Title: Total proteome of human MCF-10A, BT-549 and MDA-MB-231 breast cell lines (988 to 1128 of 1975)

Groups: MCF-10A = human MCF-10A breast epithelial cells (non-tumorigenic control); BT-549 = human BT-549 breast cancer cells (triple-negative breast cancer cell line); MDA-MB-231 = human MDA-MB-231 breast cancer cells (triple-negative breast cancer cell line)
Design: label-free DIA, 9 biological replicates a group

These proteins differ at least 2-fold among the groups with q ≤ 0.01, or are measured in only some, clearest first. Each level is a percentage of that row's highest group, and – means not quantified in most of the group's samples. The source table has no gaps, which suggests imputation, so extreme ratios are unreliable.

MRPS18A (Large ribosomal subunit protein mL66): MCF-10A = 100, BT-549 = 26, MDA-MB-231 = 26; MRPL41 (Large ribosomal subunit protein mL41): MCF-10A = 100, BT-549 = 37, MDA-MB-231 = 32; RNF213 (E3 ubiquitin-protein ligase RNF213): MCF-10A = 100, BT-549 = 7, MDA-MB-231 = 63; P3H4 (Endoplasmic reticulum protein SC65): MCF-10A = 25, BT-549 = 100, MDA-MB-231 = 18; PELP1 (Proline-, glutamic acid- and leucine-rich protein 1): MCF-10A = 100, BT-549 = 54, MDA-MB-231 = 23; SPCS3 (Signal peptidase complex subunit 3): MCF-10A = 100, BT-549 = 44, MDA-MB-231 = 39; MAP7D1 (MAP7 domain-containing protein 1): MCF-10A = 28, BT-549 = 100, MDA-MB-231 = 68; PDE12 (2',5'-phosphodiesterase 12): MCF-10A = 48, BT-549 = 30, MDA-MB-231 = 100; CUL2 (Cullin-2): MCF-10A = 35, BT-549 = 77, MDA-MB-231 = 100.
AAK1 (AP2-associated protein kinase 1): MCF-10A = 11, BT-549 = 100, MDA-MB-231 = 87; AJUBA (LIM domain-containing protein ajuba): MCF-10A = 41, BT-549 = 17, MDA-MB-231 = 100; TPD52 (Tumor protein D52): MCF-10A = 93, BT-549 = 39, MDA-MB-231 = 100; TACC3 (Transforming acidic coiled-coil-containing protein 3): MCF-10A = 16, BT-549 = 47, MDA-MB-231 = 100; CD63 (CD63 antigen): MCF-10A = 41, BT-549 = 100, MDA-MB-231 = 49; PRC1 (Protein regulator of cytokinesis 1): MCF-10A = 9, BT-549 = 79, MDA-MB-231 = 100; BSG (Basigin): MCF-10A = 100, BT-549 = 44, MDA-MB-231 = 52; TMF1 (TATA element modulatory factor): MCF-10A = 18, BT-549 = 58, MDA-MB-231 = 100; ESYT2 (Extended synaptotagmin-2): MCF-10A = 56, BT-549 = 37, MDA-MB-231 = 100.
PDLIM5 (PDZ and LIM domain protein 5): MCF-10A = 43, BT-549 = 100, MDA-MB-231 = 47; MAP2K1 (Dual specificity mitogen-activated protein kinase kinase 1): MCF-10A = 99, BT-549 = 34, MDA-MB-231 = 100; PLCG1 (1-phosphatidylinositol 4,5-bisphosphate phosphodiesterase gamma-1): MCF-10A = 14, BT-549 = 100, MDA-MB-231 = 83; DHX29 (ATP-dependent RNA helicase DHX29): MCF-10A = 16, BT-549 = 56, MDA-MB-231 = 100; UBE2H (Ubiquitin-conjugating enzyme E2 H): MCF-10A = 20, BT-549 = 100, MDA-MB-231 = 50; HSD17B10 (3-hydroxyacyl-CoA dehydrogenase type-2): MCF-10A = 100, BT-549 = 74, MDA-MB-231 = 44; TOMM34 (Mitochondrial import receptor subunit TOM34): MCF-10A = 32, BT-549 = 56, MDA-MB-231 = 100; PPA2 (Inorganic pyrophosphatase 2, mitochondrial): MCF-10A = 100, BT-549 = 36, MDA-MB-231 = 37; EPRS1 (Bifunctional glutamate/proline--tRNA ligase): MCF-10A = 100, BT-549 = 59, MDA-MB-231 = 48.
SLC30A1 (Proton-coupled zinc antiporter SLC30A1): MCF-10A = 100, BT-549 = 19, MDA-MB-231 = 47; UBE2T (Ubiquitin-conjugating enzyme E2 T): MCF-10A = 13, BT-549 = 25, MDA-MB-231 = 100; PSAT1 (Phosphoserine aminotransferase): MCF-10A = 60, BT-549 = 100, MDA-MB-231 = 40; BAG6 (Large proline-rich protein BAG6): MCF-10A = 34, BT-549 = 96, MDA-MB-231 = 100; PCK2 (Phosphoenolpyruvate carboxykinase [GTP], mitochondrial): MCF-10A = 100, BT-549 = 41, MDA-MB-231 = 33; TNKS1BP1 (182 kDa tankyrase-1-binding protein): MCF-10A = 100, BT-549 = 56, MDA-MB-231 = 45; PACSIN3 (Protein kinase C and casein kinase substrate in neurons protein 3): MCF-10A = 100, BT-549 = 64, MDA-MB-231 = 29; NSFL1C (NSFL1 cofactor p47): MCF-10A = 39, BT-549 = 100, MDA-MB-231 = 62; SDCBP2 (Syntenin-2): MCF-10A = 4, BT-549 = 100, MDA-MB-231 = <1.
PPFIBP1 (Liprin-beta-1): MCF-10A = 12, BT-549 = 100, MDA-MB-231 = 18; GPC6 (Glypican-6): MCF-10A = 24, BT-549 = 100, MDA-MB-231 = 14; NT5DC3 (5'-nucleotidase domain-containing protein 3): MCF-10A = 9, BT-549 = 7, MDA-MB-231 = 100; EPHA4 (Ephrin type-A receptor 4): MCF-10A = 17, BT-549 = 100, MDA-MB-231 = 15; MXRA7 (Matrix-remodeling-associated protein 7): MCF-10A = 15, BT-549 = 57, MDA-MB-231 = 100; ARFIP1 (Arfaptin-1): MCF-10A = 24, BT-549 = 38, MDA-MB-231 = 100; TCEAL3 (Transcription elongation factor A protein-like 3): MCF-10A = 17, BT-549 = 62, MDA-MB-231 = 100; CORO1B (Coronin-1B): MCF-10A = 39, BT-549 = 58, MDA-MB-231 = 100; ITGAV (Integrin alpha-V): MCF-10A = 100, BT-549 = 100, MDA-MB-231 = 36.
S100A11 (Protein S100-A11): MCF-10A = 100, BT-549 = 51, MDA-MB-231 = 39; ERP44 (Endoplasmic reticulum resident protein 44): MCF-10A = 78, BT-549 = 100, MDA-MB-231 = 41; NDUFS7 (NADH dehydrogenase [ubiquinone] iron-sulfur protein 7, mitochondrial): MCF-10A = 100, BT-549 = 48, MDA-MB-231 = 36; SNX9 (Sorting nexin-9): MCF-10A = 29, BT-549 = 100, MDA-MB-231 = 50; PKN2 (Serine/threonine-protein kinase N2): MCF-10A = 21, BT-549 = 51, MDA-MB-231 = 100; DPY30 (Protein dpy-30 homolog): MCF-10A = 47, BT-549 = 100, MDA-MB-231 = 9; CFL1 (Cofilin-1): MCF-10A = 44, BT-549 = 98, MDA-MB-231 = 100; RTL8C (Retrotransposon Gag-like protein 8C): MCF-10A = 7, BT-549 = 100, MDA-MB-231 = 70; HS2ST1 (Heparan sulfate 2-O-sulfotransferase 1): MCF-10A = 11, BT-549 = 100, MDA-MB-231 = 51.
DUSP3 (Dual specificity protein phosphatase 3): MCF-10A = 6, BT-549 = 22, MDA-MB-231 = 100; LYAR (Cell growth-regulating nucleolar protein): MCF-10A = 100, BT-549 = 30, MDA-MB-231 = 80; TSPYL5 (Testis-specific Y-encoded-like protein 5): MCF-10A = 14, BT-549 = 100, MDA-MB-231 = 46; OCIAD1 (OCIA domain-containing protein 1): MCF-10A = 100, BT-549 = 33, MDA-MB-231 = 65; LMAN2L (VIP36-like protein): MCF-10A = 10, BT-549 = 100, MDA-MB-231 = 95; NASP (Nuclear autoantigenic sperm protein): MCF-10A = 46, BT-549 = 100, MDA-MB-231 = 41; SLC26A2 (Sulfate transporter): MCF-10A = 100, BT-549 = 15, MDA-MB-231 = 11; FUBP1 (Far upstream element-binding protein 1): MCF-10A = 100, BT-549 = 92, MDA-MB-231 = 45; AGPAT5 (1-acyl-sn-glycerol-3-phosphate acyltransferase epsilon): MCF-10A = 100, BT-549 = 67, MDA-MB-231 = 14.
BZW2 (eIF5-mimic protein 1): MCF-10A = 49, BT-549 = 100, MDA-MB-231 = 35; KIF2C (Kinesin-like protein KIF2C): MCF-10A = 19, BT-549 = 44, MDA-MB-231 = 100; MRPL45 (Large ribosomal subunit protein mL45): MCF-10A = 100, BT-549 = 35, MDA-MB-231 = 44; STT3A (Dolichyl-diphosphooligosaccharide--protein glycosyltransferase subunit STT3A): MCF-10A = 100, BT-549 = 92, MDA-MB-231 = 44; GCN1 (Stalled ribosome sensor GCN1): MCF-10A = 100, BT-549 = 40, MDA-MB-231 = 84; VAMP7 (Vesicle-associated membrane protein 7): MCF-10A = 12, BT-549 = 100, MDA-MB-231 = 37; H1-0 (Histone H1.0): MCF-10A = 41, BT-549 = 70, MDA-MB-231 = 100; SDHB (Succinate dehydrogenase [ubiquinone] iron-sulfur subunit, mitochondrial): MCF-10A = 100, BT-549 = 43, MDA-MB-231 = 35; ITGB1 (Integrin beta-1): MCF-10A = 46, BT-549 = 78, MDA-MB-231 = 100.
RIDA (2-iminobutanoate/2-iminopropanoate deaminase): MCF-10A = 100, BT-549 = 72, MDA-MB-231 = 25; LRPPRC (Leucine-rich PPR motif-containing protein, mitochondrial): MCF-10A = 100, BT-549 = 47, MDA-MB-231 = 52; PXDN (Peroxidasin homolog): MCF-10A = 29, BT-549 = 100, MDA-MB-231 = 14; DTX3L (E3 ubiquitin-protein ligase DTX3L): MCF-10A = 15, BT-549 = 100, MDA-MB-231 = 27; RUVBL1 (RuvB-like 1): MCF-10A = 97, BT-549 = 100, MDA-MB-231 = 45; CALR (Calreticulin): MCF-10A = 45, BT-549 = 100, MDA-MB-231 = 47; PEA15 (Astrocytic phosphoprotein PEA-15): MCF-10A = 38, BT-549 = 54, MDA-MB-231 = 100; PPP6R3 (Serine/threonine-protein phosphatase 6 regulatory subunit 3): MCF-10A = 27, BT-549 = 43, MDA-MB-231 = 100; NUMBL (Numb-like protein): MCF-10A = 24, BT-549 = 100, MDA-MB-231 = 18.
MRPS9 (Small ribosomal subunit protein uS9m): MCF-10A = 100, BT-549 = 24, MDA-MB-231 = 20; NRP1 (Neuropilin-1): MCF-10A = 19, BT-549 = 28, MDA-MB-231 = 100; IQGAP2 (Ras GTPase-activating-like protein IQGAP2): MCF-10A = 23, BT-549 = 100, MDA-MB-231 = 16; GSS (Glutathione synthetase): MCF-10A = 32, BT-549 = 47, MDA-MB-231 = 100; TACC2 (Transforming acidic coiled-coil-containing protein 2): MCF-10A = 100, BT-549 = 15, MDA-MB-231 = 34; CMTR1 (Cap-specific mRNA (nucleoside-2'-O-)-methyltransferase 1): MCF-10A = 13, BT-549 = 36, MDA-MB-231 = 100; DDI2 (Protein DDI1 homolog 2): MCF-10A = 63, BT-549 = 100, MDA-MB-231 = 21; SUB1 (Activated RNA polymerase II transcriptional coactivator p15): MCF-10A = 63, BT-549 = 100, MDA-MB-231 = 41; WDR11 (WD repeat-containing protein 11): MCF-10A = 7, BT-549 = 6, MDA-MB-231 = 100.
COMT (Catechol O-methyltransferase): MCF-10A = 100, BT-549 = 74, MDA-MB-231 = 34; XPO5 (Exportin-5): MCF-10A = 28, BT-549 = 100, MDA-MB-231 = 81; PHC2 (Polyhomeotic-like protein 2): MCF-10A = 20, BT-549 = 62, MDA-MB-231 = 100; ATP5IF1 (ATPase inhibitor, mitochondrial): MCF-10A = 100, BT-549 = 35, MDA-MB-231 = 26; ACOT1 (Acyl-coenzyme A thioesterase 1): MCF-10A = 16, BT-549 = 100, MDA-MB-231 = 11; POLR1G (DNA-directed RNA polymerase I subunit RPA34): MCF-10A = 30, BT-549 = 100, MDA-MB-231 = 32; RAB27A (Ras-related protein Rab-27A): MCF-10A = 14, BT-549 = 14, MDA-MB-231 = 100; TBC1D15 (TBC1 domain family member 15): MCF-10A = 20, BT-549 = 100, MDA-MB-231 = 37; MCCC2 (Methylcrotonoyl-CoA carboxylase beta chain, mitochondrial): MCF-10A = 100, BT-549 = 55, MDA-MB-231 = 37.
SNAP29 (Synaptosomal-associated protein 29): MCF-10A = 34, BT-549 = 100, MDA-MB-231 = 79; CDK7 (Cyclin-dependent kinase 7): MCF-10A = 4, BT-549 = 50, MDA-MB-231 = 100; CORO7 (Coronin-7): MCF-10A = 100, BT-549 = 30, MDA-MB-231 = 85; PCYOX1 (Prenylcysteine oxidase 1): MCF-10A = 100, BT-549 = 36, MDA-MB-231 = 63; FAF1 (FAS-associated factor 1): MCF-10A = 13, BT-549 = 100, MDA-MB-231 = 89; PRDX5 (Peroxiredoxin-5, mitochondrial): MCF-10A = 100, BT-549 = 51, MDA-MB-231 = 42; TLE3 (Transducin-like enhancer protein 3): MCF-10A = 49, BT-549 = 14, MDA-MB-231 = 100; EMC2 (ER membrane protein complex subunit 2): MCF-10A = 99, BT-549 = 100, MDA-MB-231 = 41; EIF3F (Eukaryotic translation initiation factor 3 subunit F): MCF-10A = 80, BT-549 = 45, MDA-MB-231 = 100.
TSFM (Elongation factor Ts, mitochondrial): MCF-10A = 94, BT-549 = 100, MDA-MB-231 = 24; EHBP1L1 (EH domain-binding protein 1-like protein 1): MCF-10A = 21, BT-549 = 65, MDA-MB-231 = 100; RALY (RNA-binding protein Raly): MCF-10A = 48, BT-549 = 100, MDA-MB-231 = 80; BROX (BRO1 domain-containing protein BROX): MCF-10A = 100, BT-549 = 16, MDA-MB-231 = 57; ARL6IP5 (PRA1 family protein 3): MCF-10A = 100, BT-549 = 39, MDA-MB-231 = 46; PAK2 (Serine/threonine-protein kinase PAK 2): MCF-10A = 39, BT-549 = 69, MDA-MB-231 = 100; KLC1 (Kinesin light chain 1): MCF-10A = 38, BT-549 = 78, MDA-MB-231 = 100; BCL2L13 (Bcl-2-like protein 13): MCF-10A = 100, BT-549 = 49, MDA-MB-231 = 12; DNM2 (Dynamin-2): MCF-10A = 45, BT-549 = 51, MDA-MB-231 = 100.
CTNND1 (Catenin delta-1): MCF-10A = 87, BT-549 = 100, MDA-MB-231 = 42; H4C1 (Histone H4): MCF-10A = 100, BT-549 = 44, MDA-MB-231 = 41; FERMT2 (Fermitin family homolog 2): MCF-10A = 42, BT-549 = 100, MDA-MB-231 = 39; ATG7 (Ubiquitin-like modifier-activating enzyme ATG7): MCF-10A = 35, BT-549 = 100, MDA-MB-231 = 14; SMTN (Smoothelin): MCF-10A = 10, BT-549 = 100, MDA-MB-231 = 37; ZC3H13 (Zinc finger CCCH domain-containing protein 13): MCF-10A = 14, BT-549 = 100, MDA-MB-231 = 21; MVP (Major vault protein): MCF-10A = 48, BT-549 = 100, MDA-MB-231 = 76; PPME1 (Protein phosphatase methylesterase 1): MCF-10A = 30, BT-549 = 34, MDA-MB-231 = 100; PMPCB (Mitochondrial-processing peptidase subunit beta): MCF-10A = 100, BT-549 = 59, MDA-MB-231 = 30.
SMC4 (Structural maintenance of chromosomes protein 4): MCF-10A = 33, BT-549 = 61, MDA-MB-231 = 100; LRRFIP1 (Leucine-rich repeat flightless-interacting protein 1): MCF-10A = 100, BT-549 = 42, MDA-MB-231 = 100; ERAP1 (Endoplasmic reticulum aminopeptidase 1): MCF-10A = 22, BT-549 = 100, MDA-MB-231 = 46; DLG1 (Disks large homolog 1): MCF-10A = 61, BT-549 = 6, MDA-MB-231 = 100; CD47 (Leukocyte surface antigen CD47): MCF-10A = 35, BT-549 = 100, MDA-MB-231 = 68; SIN3A (Paired amphipathic helix protein Sin3a): MCF-10A = 14, BT-549 = 90, MDA-MB-231 = 100; MT2A (Metallothionein-2): MCF-10A = 100, BT-549 = 44, MDA-MB-231 = 62; ARFGEF2 (Brefeldin A-inhibited guanine nucleotide-exchange protein 2): MCF-10A = 19, BT-549 = 58, MDA-MB-231 = 100; MRPL39 (Large ribosomal subunit protein mL39): MCF-10A = 100, BT-549 = 38, MDA-MB-231 = 32.
IFIT5 (Interferon-induced protein with tetratricopeptide repeats 5): MCF-10A = 21, BT-549 = 33, MDA-MB-231 = 100; SMARCC1 (SWI/SNF complex subunit SMARCC1): MCF-10A = 26, BT-549 = 100, MDA-MB-231 = 23; ATAD3A (ATPase family AAA domain-containing protein 3A): MCF-10A = 100, BT-549 = 89, MDA-MB-231 = 45; MRPL38 (Large ribosomal subunit protein mL38): MCF-10A = 100, BT-549 = 14, MDA-MB-231 = 27; AGL (Glycogen debranching enzyme): MCF-10A = 31, BT-549 = 20, MDA-MB-231 = 100; PPIL1 (Peptidyl-prolyl cis-trans isomerase-like 1): MCF-10A = 50, BT-549 = 43, MDA-MB-231 = 100.